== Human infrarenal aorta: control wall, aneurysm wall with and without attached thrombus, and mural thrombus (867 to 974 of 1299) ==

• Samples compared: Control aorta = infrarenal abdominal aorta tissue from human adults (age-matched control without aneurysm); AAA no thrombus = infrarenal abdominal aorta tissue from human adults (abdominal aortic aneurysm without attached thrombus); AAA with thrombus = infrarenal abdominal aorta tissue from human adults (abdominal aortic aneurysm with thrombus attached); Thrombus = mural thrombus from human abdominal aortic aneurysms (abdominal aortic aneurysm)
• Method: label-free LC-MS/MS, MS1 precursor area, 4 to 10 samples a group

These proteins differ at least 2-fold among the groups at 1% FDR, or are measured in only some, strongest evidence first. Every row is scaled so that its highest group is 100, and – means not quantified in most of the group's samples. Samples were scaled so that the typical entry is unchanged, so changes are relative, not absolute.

• PDS5A Sister chromatid cohesion protein PDS5 homolog A [Q29RF7]: Control aorta = 14, AAA no thrombus = 100, AAA with thrombus = 51, Thrombus = 72
• GALK1 Galactokinase [P51570]: Control aorta = 100, AAA no thrombus = 56, AAA with thrombus = 15, Thrombus = –
• IFIT5 Interferon-induced protein with tetratricopeptide repeats 5 [Q13325]: Control aorta = 55, AAA no thrombus = 20, AAA with thrombus = 100, Thrombus = –
• MARCKS Myristoylated alanine-rich C-kinase substrate [P29966]: Control aorta = 20, AAA no thrombus = 100, AAA with thrombus = 40, Thrombus = 21
• SSR4 Translocon-associated protein subunit delta [P51571]: Control aorta = 41, AAA no thrombus = 100, AAA with thrombus = 25, Thrombus = 14
• PCK2 Phosphoenolpyruvate carboxykinase [GTP], mitochondrial [Q16822]: Control aorta = 26, AAA no thrombus = 87, AAA with thrombus = 100, Thrombus = –
• STIM1 Stromal interaction molecule 1 [Q13586]: Control aorta = 19, AAA no thrombus = 17, AAA with thrombus = 76, Thrombus = 100
• REEP5 Receptor expression-enhancing protein 5 [Q00765]: Control aorta = 100, AAA no thrombus = 91, AAA with thrombus = 24, Thrombus = 29
• LIMCH1 LIM and calponin homology domains-containing protein 1 [Q9UPQ0]: Control aorta = 53, AAA no thrombus = –, AAA with thrombus = 100, Thrombus = 25
• ATP5MG ATP synthase F(0) complex subunit g, mitochondrial [O75964]: Control aorta = 69, AAA no thrombus = 100, AAA with thrombus = 66, Thrombus = 15
• AKR1C2 Aldo-keto reductase family 1 member C2 [P52895]: Control aorta = 100, AAA no thrombus = 13, AAA with thrombus = –, Thrombus = –
• HADHA Trifunctional enzyme subunit alpha, mitochondrial [P40939]: Control aorta = 65, AAA no thrombus = 100, AAA with thrombus = 47, Thrombus = 23
• ACADS Short-chain specific acyl-CoA dehydrogenase, mitochondrial [P16219]: Control aorta = 22, AAA no thrombus = 100, AAA with thrombus = –, Thrombus = –
• VARS1 Valine--tRNA ligase [P26640]: Control aorta = 75, AAA no thrombus = 100, AAA with thrombus = 62, Thrombus = 21
• RCN2 Reticulocalbin-2 [Q14257]: Control aorta = 100, AAA no thrombus = 12, AAA with thrombus = 69, Thrombus = –
• GNB2 Guanine nucleotide-binding protein G(I)/G(S)/G(T) subunit beta-2 [P62879]: Control aorta = 100, AAA no thrombus = 78, AAA with thrombus = 62, Thrombus = 24
• PLIN3 Perilipin-3 [O60664]: Control aorta = 32, AAA no thrombus = 22, AAA with thrombus = 100, Thrombus = 77
• ZMPSTE24 CAAX prenyl protease 1 homolog [O75844]: Control aorta = 100, AAA no thrombus = 30, AAA with thrombus = 22, Thrombus = –
• GARS1 Glycine--tRNA ligase [P41250]: Control aorta = 37, AAA no thrombus = 67, AAA with thrombus = 100, Thrombus = 22
• SNX9 Sorting nexin-9 [Q9Y5X1]: Control aorta = 100, AAA no thrombus = 59, AAA with thrombus = 16, Thrombus = 85
• TYMP Thymidine phosphorylase [P19971]: Control aorta = 21, AAA no thrombus = 100, AAA with thrombus = 71, Thrombus = 44
• POR NADPH--cytochrome P450 reductase [P16435]: Control aorta = 100, AAA no thrombus = 46, AAA with thrombus = 26, Thrombus = 28
• SUCLG2 Succinate--CoA ligase [GDP-forming] subunit beta, mitochondrial [Q96I99]: Control aorta = 42, AAA no thrombus = 100, AAA with thrombus = 27, Thrombus = 18
• GNAQ Guanine nucleotide-binding protein G(q) subunit alpha [P50148]: Control aorta = 100, AAA no thrombus = 26, AAA with thrombus = –, Thrombus = 55
• PLAA Phospholipase A-2-activating protein [Q9Y263]: Control aorta = 28, AAA no thrombus = 21, AAA with thrombus = 29, Thrombus = 100
• SEC31A Protein transport protein Sec31A [D6REX3]: Control aorta = 100, AAA no thrombus = 99, AAA with thrombus = 57, Thrombus = 30
• EPS8 Epidermal growth factor receptor kinase substrate 8 [Q12929]: Control aorta = 20, AAA no thrombus = 22, AAA with thrombus = 59, Thrombus = 100
• DDX39B Spliceosome RNA helicase DDX39B [F8VQ10]: Control aorta = 100, AAA no thrombus = 95, AAA with thrombus = 60, Thrombus = 29
• SH3GL1 Endophilin-A2 [Q99961]: Control aorta = 100, AAA no thrombus = 31, AAA with thrombus = 16, Thrombus = –
• MGLL Monoglyceride lipase [Q99685]: Control aorta = 24, AAA no thrombus = 99, AAA with thrombus = 45, Thrombus = 100
• NIT2 Omega-amidase NIT2 [Q9NQR4]: Control aorta = 100, AAA no thrombus = 64, AAA with thrombus = 28, Thrombus = 19
• MECP2 Methyl-CpG-binding protein 2 [P51608]: Control aorta = 15, AAA no thrombus = 97, AAA with thrombus = 100, Thrombus = –
• NUCB1 Nucleobindin-1 [Q02818]: Control aorta = 100, AAA no thrombus = 76, AAA with thrombus = 47, Thrombus = 20
• VAMP8 Vesicle-associated membrane protein 8 [Q9BV40]: Control aorta = 20, AAA no thrombus = 54, AAA with thrombus = 71, Thrombus = 100
• SNX12 Sorting nexin-12 [Q9UMY4]: Control aorta = 100, AAA no thrombus = 57, AAA with thrombus = 25, Thrombus = 27
• SEPT6 Septin-6 [F5H1J5]: Control aorta = 16, AAA no thrombus = 100, AAA with thrombus = –, Thrombus = –
• COPS6 COP9 signalosome complex subunit 6 [Q7L5N1]: Control aorta = 29, AAA no thrombus = 49, AAA with thrombus = 52, Thrombus = 100
• COTL1 Coactosin-like protein [Q14019]: Control aorta = 21, AAA no thrombus = 83, AAA with thrombus = 83, Thrombus = 100
• VPS35 Vacuolar protein sorting-associated protein 35 [Q96QK1]: Control aorta = 100, AAA no thrombus = 84, AAA with thrombus = 42, Thrombus = 27
• SRSF7 Serine/arginine-rich splicing factor 7 [Q16629]: Control aorta = 57, AAA no thrombus = 100, AAA with thrombus = 30, Thrombus = 21
• PSMB5 Proteasome subunit beta type-5 [P28074]: Control aorta = 41, AAA no thrombus = 28, AAA with thrombus = 82, Thrombus = 100
• GLUD1 Glutamate dehydrogenase 1, mitochondrial [P00367]: Control aorta = 64, AAA no thrombus = 100, AAA with thrombus = 56, Thrombus = 29
• ETF1 Eukaryotic peptide chain release factor subunit 1 [P62495]: Control aorta = 41, AAA no thrombus = 100, AAA with thrombus = –, Thrombus = –
• DDX1 ATP-dependent RNA helicase DDX1 [Q92499]: Control aorta = 100, AAA no thrombus = 87, AAA with thrombus = 44, Thrombus = 33
• TFG Protein TFG [Q92734]: Control aorta = 23, AAA no thrombus = 24, AAA with thrombus = 100, Thrombus = 93
• USP14 Ubiquitin carboxyl-terminal hydrolase 14 [P54578]: Control aorta = 33, AAA no thrombus = 39, AAA with thrombus = 27, Thrombus = 100
• EIF5A Eukaryotic translation initiation factor 5A-1 [I3L504]: Control aorta = 33, AAA no thrombus = 36, AAA with thrombus = 58, Thrombus = 100
• TNS3 Tensin-3 [Q68CZ2]: Control aorta = 100, AAA no thrombus = 25, AAA with thrombus = 22, Thrombus = 28
• HMCN1 Hemicentin-1 [Q96RW7]: Control aorta = 23, AAA no thrombus = 36, AAA with thrombus = 27, Thrombus = 100
• EIF4G1 Eukaryotic translation initiation factor 4 gamma 1 [Q04637]: Control aorta = 80, AAA no thrombus = 100, AAA with thrombus = –, Thrombus = 32
• SERPINB9 Serpin B9 [P50453]: Control aorta = 26, AAA no thrombus = 100, AAA with thrombus = 31, Thrombus = 19
• G3BP1 Ras GTPase-activating protein-binding protein 1 [Q13283]: Control aorta = 72, AAA no thrombus = 100, AAA with thrombus = 25, Thrombus = 17
• DEK Protein DEK [P35659]: Control aorta = 27, AAA no thrombus = 100, AAA with thrombus = –, Thrombus = –
• DCTN3 Dynactin subunit 3 [O75935]: Control aorta = 100, AAA no thrombus = 59, AAA with thrombus = 42, Thrombus = 33
• GSTP1 Glutathione S-transferase P [P09211]: Control aorta = 100, AAA no thrombus = 32, AAA with thrombus = 37, Thrombus = 33
• PHB1 Prohibitin 1 [P35232]: Control aorta = 39, AAA no thrombus = 100, AAA with thrombus = 49, Thrombus = 23
• NCF1B Putative neutrophil cytosol factor 1B [A6NI72]: Control aorta = –, AAA no thrombus = 88, AAA with thrombus = 28, Thrombus = 100
• PCBD1 Pterin-4-alpha-carbinolamine dehydratase [P61457]: Control aorta = 100, AAA no thrombus = 33, AAA with thrombus = –, Thrombus = –
• PSMF1 Proteasome inhibitor PI31 subunit [Q92530]: Control aorta = 31, AAA no thrombus = 35, AAA with thrombus = 41, Thrombus = 100
• GIT2 ARF GTPase-activating protein GIT2 [Q14161]: Control aorta = 14, AAA no thrombus = 27, AAA with thrombus = 100, Thrombus = –
• ALDOC Fructose-bisphosphate aldolase C [P09972]: Control aorta = 100, AAA no thrombus = 32, AAA with thrombus = 33, Thrombus = 50
• MSRB3 Methionine-R-sulfoxide reductase B3 [Q8IXL7]: Control aorta = 100, AAA no thrombus = 33, AAA with thrombus = –, Thrombus = –
• GNG12 Guanine nucleotide-binding protein G(I)/G(S)/G(O) subunit gamma-12 [Q9UBI6]: Control aorta = 100, AAA no thrombus = 26, AAA with thrombus = 33, Thrombus = –
• FABP5 Fatty acid-binding protein 5 [Q01469]: Control aorta = 28, AAA no thrombus = 63, AAA with thrombus = 60, Thrombus = 100
• CCT4 T-complex protein 1 subunit delta [P50991]: Control aorta = 54, AAA no thrombus = 96, AAA with thrombus = 26, Thrombus = 100
• NUDT16 U8 snoRNA-decapping enzyme [Q96DE0]: Control aorta = 15, AAA no thrombus = 22, AAA with thrombus = 33, Thrombus = 100
• OSBPL8 Oxysterol-binding protein-related protein 8 [Q9BZF1]: Control aorta = 30, AAA no thrombus = 100, AAA with thrombus = –, Thrombus = –
• LAMB2 Laminin subunit beta-2 [P55268]: Control aorta = 89, AAA no thrombus = 100, AAA with thrombus = 62, Thrombus = 22
• RPRD1B Regulation of nuclear pre-mRNA domain-containing protein 1B [Q9NQG5]: Control aorta = 29, AAA no thrombus = 77, AAA with thrombus = 100, Thrombus = –
• EHD2 EH domain-containing protein 2 [Q9NZN4]: Control aorta = 100, AAA no thrombus = 27, AAA with thrombus = 45, Thrombus = 35
• AK4 Adenylate kinase 4, mitochondrial [P27144]: Control aorta = 100, AAA no thrombus = 40, AAA with thrombus = –, Thrombus = 33
• SNCG Gamma-synuclein [O76070]: Control aorta = 100, AAA no thrombus = 69, AAA with thrombus = 54, Thrombus = 21
• ATP5PD ATP synthase peripheral stalk subunit d, mitochondrial [O75947]: Control aorta = 83, AAA no thrombus = 73, AAA with thrombus = 100, Thrombus = 26
• ARPC1A Actin-related protein 2/3 complex subunit 1A [Q92747]: Control aorta = 100, AAA no thrombus = 27, AAA with thrombus = 55, Thrombus = 88
• ITGB5 Integrin beta-5 [P18084]: Control aorta = 100, AAA no thrombus = 20, AAA with thrombus = –, Thrombus = –
• DRG1 Developmentally-regulated GTP-binding protein 1 [Q9Y295]: Control aorta = 28, AAA no thrombus = 22, AAA with thrombus = 100, Thrombus = –
• EFHD1 EF-hand domain-containing protein D1 [Q9BUP0]: Control aorta = 100, AAA no thrombus = 37, AAA with thrombus = 31, Thrombus = 32
• ITGA3 Integrin alpha-3 [P26006]: Control aorta = 100, AAA no thrombus = 20, AAA with thrombus = 48, Thrombus = 80
• H7BZT4 Uncharacterized protein: Control aorta = 100, AAA no thrombus = 95, AAA with thrombus = 34, Thrombus = 27
• SUSD2 Sushi domain-containing protein 2 [Q9UGT4]: Control aorta = 100, AAA no thrombus = 44, AAA with thrombus = 15, Thrombus = –
• CYB5R2 NADH-cytochrome b5 reductase 2 [Q6BCY4]: Control aorta = 100, AAA no thrombus = 20, AAA with thrombus = 51, Thrombus = –
• COPS5 COP9 signalosome complex subunit 5 [Q92905]: Control aorta = 24, AAA no thrombus = 32, AAA with thrombus = 100, Thrombus = 91
• TLN2 Talin-2 [Q9Y4G6]: Control aorta = 100, AAA no thrombus = 28, AAA with thrombus = 24, Thrombus = 23
• EFTUD2 116 kDa U5 small nuclear ribonucleoprotein component [Q15029]: Control aorta = 30, AAA no thrombus = 100, AAA with thrombus = –, Thrombus = –
• F11 Coagulation factor XI [P03951]: Control aorta = 24, AAA no thrombus = 18, AAA with thrombus = 84, Thrombus = 100
• ACTR1A Alpha-centractin [P61163]: Control aorta = 100, AAA no thrombus = 67, AAA with thrombus = 27, Thrombus = 45
• SCCPDH Saccharopine dehydrogenase-like oxidoreductase [Q8NBX0]: Control aorta = 36, AAA no thrombus = 100, AAA with thrombus = –, Thrombus = –
• EIF6 Eukaryotic translation initiation factor 6 [P56537]: Control aorta = 100, AAA no thrombus = 74, AAA with thrombus = 41, Thrombus = 20
• TRIM25 E3 ubiquitin/ISG15 ligase TRIM25 [Q14258]: Control aorta = 26, AAA no thrombus = 26, AAA with thrombus = 54, Thrombus = 100
• RAP2B Ras-related protein Rap-2b [P61225]: Control aorta = 26, AAA no thrombus = 72, AAA with thrombus = 45, Thrombus = 100
• NDUFS1 NADH-ubiquinone oxidoreductase 75 kDa subunit, mitochondrial [P28331]: Control aorta = 52, AAA no thrombus = 100, AAA with thrombus = 45, Thrombus = 25
• TGOLN2 Trans-Golgi network integral membrane protein 2 [O43493]: Control aorta = 96, AAA no thrombus = 100, AAA with thrombus = 24, Thrombus = –
• CORO1B Coronin-1B [Q9BR76]: Control aorta = 100, AAA no thrombus = 46, AAA with thrombus = 28, Thrombus = 37
• ACTN1 Alpha-actinin-1 [P12814]: Control aorta = 100, AAA no thrombus = 41, AAA with thrombus = 33, Thrombus = 81
• LDHB L-lactate dehydrogenase B chain [P07195]: Control aorta = 44, AAA no thrombus = 38, AAA with thrombus = 39, Thrombus = 100
• EPX Eosinophil peroxidase [P11678]: Control aorta = 17, AAA no thrombus = 25, AAA with thrombus = 69, Thrombus = 100
• ETFB Electron transfer flavoprotein subunit beta [P38117]: Control aorta = 50, AAA no thrombus = 100, AAA with thrombus = 56, Thrombus = 25
• SPCS1 Signal peptidase complex subunit 1 [Q9Y6A9]: Control aorta = 24, AAA no thrombus = 100, AAA with thrombus = –, Thrombus = –
• LIN7C Protein lin-7 homolog C [Q9NUP9]: Control aorta = 44, AAA no thrombus = 20, AAA with thrombus = 100, Thrombus = –
• FLNB Filamin-B [O75369]: Control aorta = 40, AAA no thrombus = 100, AAA with thrombus = 55, Thrombus = 25
• UBE2M NEDD8-conjugating enzyme Ubc12 [P61081]: Control aorta = 100, AAA no thrombus = 53, AAA with thrombus = 23, Thrombus = 26
• FIS1 Mitochondrial fission 1 protein [Q9Y3D6]: Control aorta = 100, AAA no thrombus = 70, AAA with thrombus = 50, Thrombus = 31
• HSPB8 Heat shock protein beta-8 [Q9UJY1]: Control aorta = 100, AAA no thrombus = 18, AAA with thrombus = 68, Thrombus = –
• DHX9 ATP-dependent RNA helicase A [Q08211]: Control aorta = 25, AAA no thrombus = 100, AAA with thrombus = 59, Thrombus = 71
• NAP1L4 Nucleosome assembly protein 1-like 4 [Q99733]: Control aorta = 99, AAA no thrombus = 100, AAA with thrombus = 24, Thrombus = 48
• GNB4 Guanine nucleotide-binding protein subunit beta-4 [Q9HAV0]: Control aorta = 100, AAA no thrombus = 36, AAA with thrombus = 26, Thrombus = 21
• PHB2 Prohibitin-2 [J3KPX7]: Control aorta = 36, AAA no thrombus = 100, AAA with thrombus = 54, Thrombus = 30
• GSTO1 Glutathione S-transferase omega-1 [P78417]: Control aorta = 32, AAA no thrombus = 34, AAA with thrombus = 47, Thrombus = 100